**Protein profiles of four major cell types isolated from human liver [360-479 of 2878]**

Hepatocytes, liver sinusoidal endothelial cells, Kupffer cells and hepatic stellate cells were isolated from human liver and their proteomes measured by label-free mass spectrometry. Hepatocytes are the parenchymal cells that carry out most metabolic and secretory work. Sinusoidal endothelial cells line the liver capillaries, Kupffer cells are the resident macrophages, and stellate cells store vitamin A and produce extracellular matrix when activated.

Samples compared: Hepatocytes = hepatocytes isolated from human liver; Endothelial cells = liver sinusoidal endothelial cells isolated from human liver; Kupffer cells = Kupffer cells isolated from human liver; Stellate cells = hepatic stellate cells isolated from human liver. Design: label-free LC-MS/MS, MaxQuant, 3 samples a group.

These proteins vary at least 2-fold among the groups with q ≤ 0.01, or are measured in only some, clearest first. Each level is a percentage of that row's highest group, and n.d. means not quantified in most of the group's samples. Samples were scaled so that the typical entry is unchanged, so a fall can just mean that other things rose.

| gene | Hepatocytes | Endothelial cells | Kupffer cells | Stellate cells |
| --- | --- | --- | --- | --- |
| PTPRJ | n.d. | n.d. | 100 | 2 |
| MAGED2 | 2 | 100 | 4 | 85 |
| ALDH7A1 | 100 | 3 | 6 | 5 |
| SCP2 | 100 | 3 | 18 | 11 |
| ATP6V1H | 3 | 32 | 100 | 83 |
| LNPEP | 3 | 18 | 100 | 66 |
| GMIP | n.d. | 3 | 100 | 2 |
| PFKM | n.d. | 100 | 1 | 64 |
| EPG5 | 2 | 24 | 3 | 100 |
| H6PD | 100 | 3 | 7 | 4 |
| APP | 2 | 50 | 1 | 100 |
| MAP4K4 | 4 | 99 | 11 | 100 |
| SDHD | 100 | 7 | 7 | 3 |
| MYADM | 4 | 49 | 33 | 100 |
| ENAH | 1 | 13 | 1 | 100 |
| IGFALS | 100 | n.d. | 1 | n.d. |
| CTSS | 2 | <1 | 100 | n.d. |
| ACOT13 | 100 | 3 | 6 | 4 |
| GYG1 | 4 | 30 | 100 | 62 |
| LPCAT2 | 2 | 5 | 100 | 24 |
| SDHA | 100 | 5 | 19 | 5 |
| PPME1 | 2 | 14 | 9 | 100 |
| PFN2 | 12 | 45 | 2 | 100 |
| ETFB | 100 | 5 | 24 | 8 |
| FAM78A | 100 | n.d. | <1 | n.d. |
| TM7SF2 | 100 | 1 | 3 | n.d. |
| ENTPD1 | n.d. | <1 | 100 | n.d. |
| SULT1A1 | 100 | 2 | 21 | 2 |
| HMGN4 | n.d. | 1 | 100 | n.d. |
| MYO1B | 100 | 2 | 2 | 42 |
| SVIL | 11 | 76 | 1 | 100 |
| KMO | 100 | n.d. | 5 | 1 |
| SDHB | 100 | 4 | 28 | 4 |
| SOAT1 | 2 | 27 | 100 | 66 |
| ACAD10 | 100 | 3 | 8 | 2 |
| TMEM135 | 100 | 2 | 11 | 4 |
| TMEM256 | 100 | 2 | 78 | 8 |
| VAMP8 | 8 | 5 | 100 | 3 |
| MARCKSL1 | 2 | 95 | 100 | 47 |
| CYP2D6/CYP2D7 | 100 | n.d. | 3 | n.d. |
| DCAF11 | 100 | 5 | 5 | 2 |
| PDK3 | 5 | 1 | 100 | 2 |
| PSAT1 | 100 | 7 | 1 | 39 |
| B4DLN1 | 100 | 5 | 18 | 9 |
| UROC1 | 100 | n.d. | 1 | n.d. |
| FNDC3B | 7 | 36 | 2 | 100 |
| SEPTIN8 | 3 | 100 | 16 | 87 |
| HEATR5A | n.d. | 36 | 2 | 100 |
| PLOD1 | 4 | 49 | 10 | 100 |
| ABCD3 | 100 | 3 | 7 | 10 |
| THY1 | n.d. | 1 | n.d. | 100 |
| SH3BGRL | 2 | 17 | 100 | 26 |
| PPM1F | 2 | 100 | 28 | 12 |
| H1-0 | 100 | 9 | 75 | 4 |
| ABCC4 | 3 | 10 | 2 | 100 |
| LAMTOR1 | 2 | 9 | 100 | 43 |
| ISOC2 | 100 | 2 | 4 | 4 |
| SDHC | 100 | 5 | 24 | 5 |
| OCIAD2 | 100 | 4 | <1 | 11 |
| HLA-DRA | n.d. | <1 | 100 | 1 |
| DEFA3/DEFA1 | 3 | n.d. | 100 | n.d. |
| OAS2 | 4 | 14 | 100 | 2 |
| ASGR2 | 100 | n.d. | 2 | n.d. |
| ACACA | 100 | 96 | 2 | 24 |
| CMBL | 100 | 2 | 2 | 1 |
| ELMO1 | 2 | 6 | 100 | n.d. |
| SH3GL1 | 2 | 100 | 20 | 96 |
| KRT18 | 100 | 5 | 1 | 25 |
| NNMT | 100 | 4 | 2 | 23 |
| SLC67A1 | 100 | 2 | 63 | 39 |
| AADAT | 100 | n.d. | 2 | n.d. |
| COQ9 | 100 | 4 | 22 | 4 |
| PHYHD1 | 100 | 2 | n.d. | <1 |
| HSD17B10 | 100 | 5 | 24 | 16 |
| MSMO1 | 100 | 13 | 2 | 9 |
| MTCH2 | 100 | 6 | 11 | 12 |
| IQGAP1 | 5 | 54 | 100 | 67 |
| TJP2 | 100 | 63 | 2 | 14 |
| MX2 | n.d. | 2 | 100 | n.d. |
| TP53I11 | n.d. | 5 | 1 | 100 |
| GCSH | 100 | 2 | 4 | 3 |
| ITIH1 | 100 | n.d. | 14 | 2 |
| CGN | 100 | n.d. | 3 | n.d. |
| GRN | 3 | 10 | 100 | 32 |
| AGT | 100 | n.d. | 4 | n.d. |
| THBS1 | n.d. | 12 | 5 | 100 |
| ACADVL | 100 | 4 | 31 | 14 |
| SYNE2 | 100 | 61 | 53 | <1 |
| PARP4 | 3 | 100 | 52 | 67 |
| MPP1 | 2 | 23 | 100 | 14 |
| AKR1C3 | 100 | 4 | 2 | 2 |
| AKR1C4 | 100 | n.d. | 2 | n.d. |
| MAP1LC3B/MAP1LC3B2 | n.d. | 37 | 3 | 100 |
| CAP2 | n.d. | <1 | n.d. | 100 |
| FOLR2 | <1 | n.d. | 100 | n.d. |
| MARS2 | 100 | 2 | 3 | 6 |
| DDAH1 | 100 | 15 | 1 | 7 |
| DOCK4 | 34 | 100 | 19 | 2 |
| A2M | 100 | 4 | 27 | 3 |
| PTK7 | n.d. | 2 | n.d. | 100 |
| ARHGEF10L | 100 | n.d. | 8 | 2 |
| HADHA | 100 | 5 | 27 | 8 |
| UGP2 | 100 | 5 | 12 | 5 |
| ITGB5 | 2 | 8 | 100 | 24 |
| PRXL2A | 100 | 14 | 20 | 2 |
| PSMB5 | 87 | 100 | 5 | 100 |
| MRC2 | n.d. | 4 | 1 | 100 |
| C8orf82 | 100 | 3 | 5 | 7 |
| TAP1 | 3 | 22 | 100 | 47 |
| ARHGAP35 | 100 | 26 | 2 | 44 |
| LMF1 | 100 | 3 | 6 | 28 |
| C2orf72 | 100 | n.d. | 2 | n.d. |
| MAPRE1 | 5 | 74 | 100 | 73 |
| H1-4 | 34 | 10 | 100 | 5 |
| SERPINB6 | 4 | 67 | 100 | 56 |
| GALE | 100 | 14 | 5 | 2 |
| ABLIM3 | 100 | 14 | 1 | 7 |
| LIMS1 | 2 | 57 | 37 | 100 |
| NAGS | 100 | n.d. | 2 | n.d. |
| LARS1 | 100 | 18 | 5 | 29 |